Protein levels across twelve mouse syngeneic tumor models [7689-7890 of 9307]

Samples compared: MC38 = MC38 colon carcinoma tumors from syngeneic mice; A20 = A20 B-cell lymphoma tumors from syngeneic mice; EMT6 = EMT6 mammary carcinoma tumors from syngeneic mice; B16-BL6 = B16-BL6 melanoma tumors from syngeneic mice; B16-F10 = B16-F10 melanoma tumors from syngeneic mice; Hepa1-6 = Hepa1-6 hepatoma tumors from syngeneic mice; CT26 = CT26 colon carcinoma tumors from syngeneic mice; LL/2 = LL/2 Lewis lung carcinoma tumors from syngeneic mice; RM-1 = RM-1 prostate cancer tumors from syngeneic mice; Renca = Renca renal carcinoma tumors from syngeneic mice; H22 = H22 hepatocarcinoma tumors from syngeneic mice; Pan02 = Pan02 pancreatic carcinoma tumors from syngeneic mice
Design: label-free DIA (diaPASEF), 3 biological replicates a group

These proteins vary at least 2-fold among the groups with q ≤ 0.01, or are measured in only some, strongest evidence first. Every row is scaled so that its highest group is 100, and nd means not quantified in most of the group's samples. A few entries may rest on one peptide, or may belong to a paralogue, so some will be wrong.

gene	protein	MC38	A20	EMT6	B16-BL6	B16-F10	Hepa1-6	CT26	LL/2	RM-1	Renca	H22	Pan02
Kiaa0753	Protein moonraker	54	nd	72	69	85	45	67	70	100	27	16	51
B3gnt9	UDP-GlcNAc:betaGal beta-1,3-N-acetylglucosaminyltransferase 9	79	nd	100	nd	25	nd	30	22	29	nd	12	32
Sla2	Src-like-adapter 2	nd	nd	nd	nd	nd	nd	nd	16	100	nd	nd	nd
Top1mt	DNA topoisomerase I, mitochondrial	55	48	40	38	39	39	42	40	45	100	65	29
Rps15	Small ribosomal subunit protein uS19	85	72	76	42	40	73	78	80	100	52	46	73
Btf3	Transcription factor BTF3	42	54	57	29	34	40	41	45	100	65	79	36
Setdb1	Histone-lysine N-methyltransferase SETDB1	54	54	57	55	53	58	73	47	100	52	50	53
Pcgf6	Polycomb group RING finger protein 6	50	100	40	37	49	51	40	68	54	32	63	31
Lipe	Hormone-sensitive lipase	31	100	33	17	25	52	29	44	33	53	56	52
Reps1	RalBP1-associated Eps domain-containing protein 1	67	71	81	100	79	72	69	50	94	48	64	53
Pts	6-pyruvoyl tetrahydrobiopterin synthase	67	84	39	77	65	54	61	62	46	83	68	100
Srrt	Serrate RNA effector molecule homolog	63	100	49	49	51	63	64	70	91	64	59	54
Zfp36l1	mRNA decay activator protein ZFP36L1	90	51	56	48	52	81	33	45	36	84	52	100
Nfkbib	NF-kappa-B inhibitor beta	69	77	55	42	40	98	68	51	63	100	70	74
Alkbh8	tRNA (carboxymethyluridine(34)-5-O)-methyltransferase ALKBH8	87	100	57	44	48	64	49	74	83	41	71	62
Psmg2	Proteasome assembly chaperone 2	70	100	65	70	42	57	61	62	43	88	98	64
Ift46	Intraflagellar transport protein 46 homolog	33	20	31	23	24	nd	32	30	27	100	21	57
Lrig2	Leucine-rich repeats and immunoglobulin-like domains protein 2	54	40	100	77	93	37	50	83	84	62	42	68
Setd5	Histone-lysine N-methyltransferase SETD5	31	51	56	100	87	76	65	41	78	60	93	35
Sirt7	NAD-dependent protein deacetylase sirtuin-7	57	100	41	41	51	63	44	71	50	52	95	51
Drg1	Developmentally-regulated GTP-binding protein 1	70	76	57	55	45	95	77	66	100	46	67	53
Ube2e3	Ubiquitin-conjugating enzyme E2 E3	43	94	42	78	52	51	49	48	100	78	63	58
Tbc1d24	TBC1 domain family member 24	62	52	100	72	70	66	62	76	86	39	91	82
Gapdh	Glyceraldehyde-3-phosphate dehydrogenase	60	41	73	100	62	49	38	32	45	66	78	49
Clca2	Calcium-activated chloride channel regulator 2	21	100	32	25	32	48	51	68	33	49	94	40
Mpdu1	Mannose-P-dolichol utilization defect 1 protein	51	57	38	60	100	37	52	42	53	79	31	69
Otud6b	Deubiquitinase OTUD6B	91	100	51	49	49	51	45	63	63	49	54	40
Limd1	LIM domain-containing protein 1	47	71	65	84	100	100	70	84	78	66	62	63
Rps24	Small ribosomal subunit protein eS24	73	79	100	39	56	74	87	73	96	65	54	78
Eif3m	Eukaryotic translation initiation factor 3 subunit M	58	74	75	64	48	76	59	51	61	70	100	64
Washc3	WASH complex subunit 3	53	41	62	59	37	77	52	39	50	100	62	49
Irf4	Interferon regulatory factor 4	nd	100	nd	39	nd	22	nd	nd	nd	33	54	nd
Ppp6c	Serine/threonine-protein phosphatase 6 catalytic subunit	46	100	73	66	51	79	67	59	57	65	62	67
Taf6	Transcription initiation factor TFIID subunit 6	58	100	43	51	54	63	89	62	73	45	49	44
Eif2b4	Translation initiation factor eIF2B subunit delta	69	91	85	77	53	91	42	69	75	63	100	62
Ubfd1	Ubiquitin domain-containing protein UBFD1	100	91	66	87	48	96	45	56	99	56	78	64
Klhl18	Kelch-like protein 18	55	56	73	63	100	50	39	66	23	68	89	79
Uba5	Ubiquitin-like modifier-activating enzyme 5	48	44	100	56	42	65	78	82	68	59	83	92
Mettl18	Histidine protein methyltransferase 1 homolog	35	67	40	94	77	59	77	83	75	100	80	61
Trappc2	Trafficking protein particle complex subunit 2	77	80	74	85	56	68	57	59	42	100	94	83
Eif2b1	Translation initiation factor eIF2B subunit alpha	60	63	62	64	45	100	43	50	59	54	81	43
Ddost	Dolichyl-diphosphooligosaccharide--protein glycosyltransferase 48 kDa subunit	50	52	70	73	100	37	67	54	49	75	42	64
Prmt3	Protein arginine N-methyltransferase 3	88	85	60	84	68	87	100	58	68	91	46	91
Fam89b	Leucine repeat adapter protein 25	40	23	79	100	72	39	64	58	37	42	32	58
Atp6v0c	V-type proton ATPase 16 kDa proteolipid subunit c	32	35	39	49	100	19	25	29	21	60	65	35
Fam98b	Protein FAM98B	69	85	68	59	54	100	68	50	87	80	53	80
P04224	H-2 class II histocompatibility antigen, E-K alpha chain	nd	100	28	nd	nd	nd	15	nd	nd	54	54	nd
Tcp1	T-complex protein 1 subunit alpha	60	68	73	52	50	55	56	51	57	48	100	50
Appbp2	Amyloid protein-binding protein 2	66	80	66	78	83	67	50	75	100	66	35	74
Rtn3	Reticulon-3	92	43	87	84	82	45	69	61	50	100	68	77
Map3k3	Mitogen-activated protein kinase kinase kinase 3	68	41	63	48	44	96	62	100	87	90	66	93
Bnip2	BCL2/adenovirus E1B 19 kDa protein-interacting protein 2	100	41	66	81	60	72	88	94	45	50	45	73
Rnf19a	E3 ubiquitin-protein ligase RNF19A	86	51	94	42	59	100	36	17	23	46	33	39
Ndufv1	NADH dehydrogenase [ubiquinone] flavoprotein 1, mitochondrial	49	48	41	52	100	37	63	41	43	74	34	43
Slc9a8	Sodium/hydrogen exchanger 8	47	37	35	35	100	24	46	42	54	77	51	33
Usp48	Ubiquitin carboxyl-terminal hydrolase 48	43	73	74	70	51	61	67	82	100	53	66	88
Zbtb14	Zinc finger and BTB domain-containing protein 14	44	100	40	41	43	58	68	70	66	43	66	33
Snrnp48	U11/U12 small nuclear ribonucleoprotein 48 kDa protein	44	100	43	44	68	44	55	64	64	31	52	48
Rflnb	Refilin-B	78	26	91	46	43	51	42	44	25	100	92	66
Tyk2	Non-receptor tyrosine-protein kinase TYK2	60	61	45	48	100	35	64	76	45	68	44	55
Trim41	E3 ubiquitin-protein ligase TRIM41	53	52	44	70	100	52	57	63	71	35	35	67
Plaa	Phospholipase A-2-activating protein	87	85	100	62	48	47	51	74	71	63	69	80
Hdac1	Histone deacetylase 1	57	100	75	49	48	55	64	72	74	53	68	53
Plrg1	Pleiotropic regulator 1	54	81	57	60	77	69	63	68	100	50	76	46
Rcor1	REST corepressor 1	52	86	73	63	78	76	45	54	100	50	80	74
Yipf3	Protein YIPF3	56	49	81	77	100	40	53	50	60	75	45	61
Ptgis	Prostacyclin synthase	14	16	51	35	56	28	20	13	27	22	100	48
Rps14	Small ribosomal subunit protein uS11	100	72	75	49	50	82	68	70	94	48	79	54
Cyp7b1	Cytochrome P450 7B1	44	42	71	85	24	33	46	32	36	63	100	51
Eef2kmt	Protein-lysine N-methyltransferase EEF2KMT	100	70	49	42	45	86	51	68	71	69	73	53
Borcs7	BLOC-1-related complex subunit 7	90	46	61	100	86	98	76	70	42	68	51	84
Cenph	Centromere protein H	62	100	44	72	72	56	74	65	51	51	87	44
Khdrbs1	KH domain-containing, RNA-binding, signal transduction-associated protein 1	82	100	57	62	76	72	51	88	87	49	59	64
Cct4	T-complex protein 1 subunit delta	58	73	68	53	49	56	54	56	54	48	100	51
Ttc33	Tetratricopeptide repeat protein 33	97	66	67	54	41	84	77	44	75	100	67	72
Isca1	Iron-sulfur cluster assembly 1 homolog, mitochondrial	43	93	84	90	100	55	81	55	70	90	71	90
Haus4	HAUS augmin-like complex subunit 4	84	100	54	88	82	41	68	70	62	79	88	55
Abcf3	ATP-binding cassette sub-family F member 3	77	81	61	65	55	56	59	71	71	100	48	68
Ddrgk1	DDRGK domain-containing protein 1	89	100	56	64	92	52	55	81	69	58	44	53
Srek1	Splicing regulatory glutamine/lysine-rich protein 1	82	100	66	78	98	67	66	83	91	54	41	73
Ahi1	Jouberin	51	27	41	98	100	36	70	34	34	39	52	52
Znf451	E3 SUMO-protein ligase ZNF451	73	100	46	52	81	100	66	93	85	52	100	64
Nek1	Serine/threonine-protein kinase Nek1	94	70	87	100	81	49	77	60	40	98	56	72
Tnfrsf4	Tumor necrosis factor receptor superfamily member 4	19	19	nd	nd	nd	nd	nd	18	100	nd	24	17
Actbl2	Beta-actin-like protein 2	50	50	100	45	57	67	67	55	56	53	69	81
Mrpl52	Large ribosomal subunit protein mL52	22	33	28	36	45	20	40	36	100	46	29	27
Ppp4c	Serine/threonine-protein phosphatase 4 catalytic subunit	64	80	74	54	46	84	66	72	100	70	95	77
Zdhhc16	Palmitoyltransferase ZDHHC16	38	77	71	89	100	30	53	75	31	33	31	64
Anks3	Ankyrin repeat and SAM domain-containing protein 3	65	nd	nd	nd	58	31	25	nd	14	100	18	79
Cry2	Cryptochrome-2	71	70	27	nd	43	90	93	100	84	66	59	73
Nfx1	Transcriptional repressor NF-X1	55	49	62	58	66	90	57	64	83	49	100	53
Neu3	Sialidase-3	97	97	100	47	58	32	57	41	36	nd	46	74
Prex2	Phosphatidylinositol 3,4,5-trisphosphate-dependent Rac exchanger 2 protein	47	55	44	98	74	100	46	38	28	19	44	40
Mier1	Mesoderm induction early response protein 1	70	93	89	48	50	55	51	100	87	53	51	82
Snrnp40	U5 small nuclear ribonucleoprotein 40 kDa protein	71	100	58	65	83	61	70	75	92	48	57	58
Ntmt1	N-terminal Xaa-Pro-Lys N-methyltransferase 1	73	54	65	85	84	70	43	56	59	54	100	54
Klhl2	Kelch-like protein 2	54	84	100	nd	nd	60	60	50	41	34	8	62
Tnrc6a	Trinucleotide repeat-containing gene 6A protein	64	45	56	75	100	69	39	44	93	46	98	57
Polr2d	DNA-directed RNA polymerase II subunit RPB4	51	100	52	49	51	48	60	61	70	43	69	52
Elob	Elongin-B	68	50	68	62	49	76	61	77	78	69	100	77
Ptrhd1	Putative peptidyl-tRNA hydrolase PTRHD1	90	91	84	78	85	56	64	100	80	43	82	100
Phospho2	Pyridoxal phosphate phosphatase PHOSPHO2	71	100	69	40	39	85	57	54	53	87	80	96
Cept1	Choline/ethanolaminephosphotransferase 1	62	44	100	38	38	48	78	69	71	68	65	63
Rabep2	Rab GTPase-binding effector protein 2	100	98	55	72	50	98	59	49	67	83	55	87
Ptpmt1	Phosphatidylglycerophosphatase and protein-tyrosine phosphatase 1	76	53	56	98	100	98	74	72	77	42	53	49
Snx3	Sorting nexin-3	90	55	74	79	49	64	61	100	69	96	66	87
Dcun1d4	DCN1-like protein 4	78	57	67	68	46	63	34	41	48	58	85	100
Tubgcp5	Gamma-tubulin complex component 5	66	100	54	78	69	60	71	55	42	65	42	51
Rps13	Small ribosomal subunit protein uS15	100	63	44	42	38	50	58	66	82	40	33	66
Rps5	Small ribosomal subunit protein uS7	100	74	73	69	70	80	94	74	91	43	70	68
Tcf25	Ribosome quality control complex subunit TCF25	80	45	87	84	68	67	66	75	70	91	100	51
Ranbp2	E3 SUMO-protein ligase RanBP2	77	100	58	68	73	99	68	60	80	56	70	47
Cxcl16	C-X-C motif chemokine 16	49	26	56	nd	nd	100	45	27	nd	56	43	67
Usp37	Ubiquitin carboxyl-terminal hydrolase 37	58	73	100	54	52	30	30	44	27	29	47	49
Wwp1	NEDD4-like E3 ubiquitin-protein ligase WWP1	83	44	54	80	100	57	56	62	52	46	46	48
Arl14ep	ARL14 effector protein	60	76	55	48	53	52	67	40	100	60	43	59
Znf513	Zinc finger protein 513	32	100	42	38	66	46	35	53	66	30	41	41
Fam76a	Protein FAM76A	93	100	80	37	44	73	70	86	73	72	49	86
Cops5	COP9 signalosome complex subunit 5	55	51	62	69	47	70	75	52	66	83	100	76
Babam2	BRISC and BRCA1-A complex member 2	78	73	74	60	46	100	80	63	66	91	69	73
Itih5	Inter-alpha-trypsin inhibitor heavy chain H5	25	100	60	34	41	100	nd	45	21	49	30	67
Tmem167a	Protein kish-A	84	50	79	100	75	65	91	76	50	39	81	97
Mon1a	Vacuolar fusion protein MON1 homolog A	55	71	55	51	54	67	52	53	33	68	100	66
Mus81	Structure-specific endonuclease subunit MUS81	51	100	35	44	38	28	46	58	35	48	33	40
Rsrc2	Arginine/serine-rich coiled-coil protein 2	44	100	47	96	100	44	61	77	78	46	83	43
Eola1	Protein EOLA1	100	25	20	25	24	29	56	35	26	30	24	39
Pds5b	Sister chromatid cohesion protein PDS5 homolog B	58	70	57	54	51	71	100	66	71	48	57	60
Rbm42	RNA-binding protein 42	49	74	37	43	41	88	85	59	100	52	88	42
Ilf3	Interleukin enhancer-binding factor 3	76	70	66	72	98	53	72	83	100	62	50	81
Taf8	Transcription initiation factor TFIID subunit 8	75	100	42	52	61	47	72	59	81	42	84	43
Lrrc4b	Leucine-rich repeat-containing protein 4B	23	100	45	nd	71	88	78	nd	80	75	nd	nd
Mbip	MAP3K12-binding inhibitory protein 1	56	84	39	55	60	53	82	100	81	57	34	61
Ing2	Inhibitor of growth protein 2	65	100	55	54	63	36	68	51	98	49	60	42
Wbp11	WW domain-binding protein 11	68	89	45	99	82	79	62	72	100	50	69	44
Ypel5	Protein yippee-like 5	83	44	100	76	69	88	99	74	96	96	59	92
Ercc4	DNA repair endonuclease XPF	66	63	45	100	91	87	57	59	69	63	55	83
Rpl23	Large ribosomal subunit protein uL14	90	72	80	45	56	65	77	75	100	59	52	70
Sirt6	NAD-dependent protein deacylase sirtuin-6	67	72	59	60	51	88	45	100	54	55	53	50
Elp3	Elongator complex protein 3	81	80	58	49	59	66	71	62	88	69	100	65
Mmrn2	Multimerin-2	62	62	50	80	98	100	51	86	62	51	38	50
Ubr3	E3 ubiquitin-protein ligase UBR3	72	47	73	61	71	100	51	44	87	63	56	69
Ints10	Integrator complex subunit 10	47	100	52	59	76	63	69	72	87	69	56	51
Ppp4r2	Serine/threonine-protein phosphatase 4 regulatory subunit 2	43	75	54	89	60	72	56	59	79	63	100	59
Klhl7	Kelch-like protein 7	68	40	58	73	100	nd	41	67	35	36	34	66
Phaf1	Phagosome assembly factor 1	83	61	61	46	61	63	50	53	59	100	88	80
Cdc25c	M-phase inducer phosphatase 3	47	64	40	46	45	21	42	31	24	32	100	29
Plekhm1	Pleckstrin homology domain-containing family M member 1	76	82	42	65	78	69	41	49	55	100	63	77
Gps2	G protein pathway suppressor 2	83	82	75	44	37	94	69	86	99	52	89	100
Got2	Aspartate aminotransferase, mitochondrial	53	86	61	73	99	67	67	44	51	94	100	42
Ergic1	Endoplasmic reticulum-Golgi intermediate compartment protein 1	100	43	85	60	85	83	98	91	90	46	49	94
Tob1	Protein Tob1	11	nd	nd	75	68	100	nd	nd	nd	50	nd	nd
Ccdc9	Coiled-coil domain-containing protein 9	60	74	50	61	83	74	74	53	100	70	88	37
Maf1	Repressor of RNA polymerase III transcription MAF1 homolog	41	87	43	38	33	100	51	54	77	34	37	74
Trdmt1	tRNA (cytosine(38)-C(5))-methyltransferase	100	47	88	82	54	56	53	27	51	57	58	77
Commd8	COMM domain-containing protein 8	89	49	62	74	50	66	71	64	58	100	63	93
Romo1	Reactive oxygen species modulator 1	61	78	40	80	100	55	62	81	63	95	43	44
Eapp	E2F-associated phosphoprotein	57	83	41	37	62	37	49	83	75	75	100	48
Mrps33	Small ribosomal subunit protein mS33	90	100	45	75	95	56	74	73	87	96	69	53
Mfap5	Microfibrillar-associated protein 5	31	29	68	17	37	34	24	17	20	27	56	100
Ascc2	Activating signal cointegrator 1 complex subunit 2	62	56	63	59	61	100	61	44	87	64	57	58
Rmi1	RecQ-mediated genome instability protein 1	33	94	24	28	42	37	25	46	40	27	100	36
Slc25a37	Mitoferrin-1	61	54	75	54	64	42	79	69	53	100	47	31
Dop1a	Protein DOP1A	57	61	59	64	51	78	51	76	40	100	41	52
Mettl2	tRNA N(3)-cytidine methyltransferase METTL2	90	75	56	60	54	100	50	76	76	72	96	47
Cpne3	Copine-3	90	79	100	50	47	73	68	78	56	54	95	57
Rxylt1	Ribitol-5-phosphate xylosyltransferase 1	45	33	66	83	88	40	44	66	48	100	40	44
Fry	Protein furry homolog	61	37	89	100	75	90	59	61	65	67	74	87
Kif13a	Kinesin-like protein KIF13A	46	56	74	48	41	94	100	63	51	79	72	85
Mrpl30	Large ribosomal subunit protein uL30m	99	100	44	100	97	67	75	91	79	84	59	54
Washc1	WASH complex subunit 1	61	44	65	62	41	74	59	63	57	100	70	51
Fpr2	Formyl peptide receptor 2	11	12	100	nd	nd	8	47	15	9	13	93	21
Apobec2	C->U-editing enzyme APOBEC-2	47	nd	28	32	nd	52	44	9	24	nd	39	100
Nelfe	Negative elongation factor E	66	77	57	42	42	73	79	100	83	55	95	46
Hemk2	Methyltransferase HEMK2	100	50	58	100	48	67	63	46	49	49	41	71
Eci1	Enoyl-CoA delta isomerase 1, mitochondrial	57	47	40	100	85	64	73	48	54	66	50	48
Higd2a	HIG1 domain family member 2A	20	100	36	nd	69	14	64	43	47	50	83	43
Mrps16	Small ribosomal subunit protein bS16m	70	88	43	78	100	73	82	72	80	86	57	45
Sec16a	Protein transport protein Sec16A	48	46	70	66	100	63	75	57	73	79	69	59
Afap1l2	Actin filament-associated protein 1-like 2	nd	nd	86	nd	71	84	nd	45	nd	100	46	11
Gcc1	GRIP and coiled-coil domain-containing protein 1	54	46	73	66	62	100	56	56	53	65	56	80
Mcat	Malonyl-CoA-acyl carrier protein transacylase, mitochondrial	49	81	59	87	96	67	84	83	72	100	45	67
Brd2	Bromodomain-containing protein 2	62	76	51	59	49	55	55	86	80	51	100	46
Cldn12	Claudin-12	77	nd	84	89	78	66	100	14	nd	nd	nd	nd
Nabp1	SOSS complex subunit B2	44	100	57	46	50	88	44	53	94	79	67	39
Phf12	PHD finger protein 12	51	74	56	58	100	51	34	52	75	50	52	58
Ndufs2	NADH dehydrogenase [ubiquinone] iron-sulfur protein 2, mitochondrial	45	46	36	52	100	35	58	43	39	68	32	40
Shprh	E3 ubiquitin-protein ligase SHPRH	95	100	54	77	83	88	45	75	64	53	96	52
Matcap2	Putative tyrosine carboxypeptidase MATCAP2	nd	nd	27	21	20	84	69	nd	100	nd	nd	nd
Timm21	Mitochondrial import inner membrane translocase subunit Tim21	59	82	56	77	100	72	79	53	58	37	65	53
Smim7	Small integral membrane protein 7	37	35	74	62	100	32	48	47	34	75	44	44
Hnrnpu	Heterogeneous nuclear ribonucleoprotein U	45	79	53	59	81	58	68	59	100	56	52	46
Kcnu1	Potassium channel subfamily U member 1	36	21	11	100	88	nd	28	19	29	13	38	8
Rnf25	E3 ubiquitin-protein ligase RNF25	78	92	54	54	45	84	58	60	78	93	100	81
Maml1	Mastermind-like protein 1	37	70	68	71	63	100	nd	27	60	75	14	91
Rnpc3	RNA-binding region-containing protein 3	67	100	59	67	86	63	75	81	92	46	62	60
Tbc1d25	TBC1 domain family member 25	81	70	61	61	38	71	52	56	37	62	100	59
Tmed5	Transmembrane emp24 domain-containing protein 5	60	100	78	51	71	42	87	67	76	75	63	51
Vps72	Vacuolar protein sorting-associated protein 72 homolog	56	100	46	42	59	37	73	62	76	52	48	53
Fntb	Protein farnesyltransferase subunit beta	66	42	75	82	55	64	66	100	56	58	74	82
Oard1	ADP-ribose glycohydrolase OARD1	67	100	43	65	64	76	45	77	71	94	70	74
Jpt1	Jupiter microtubule associated homolog 1	38	28	100	44	36	86	37	37	49	56	57	49
Arl15	ADP-ribosylation factor-like protein 15	63	40	47	66	90	37	70	69	44	100	39	66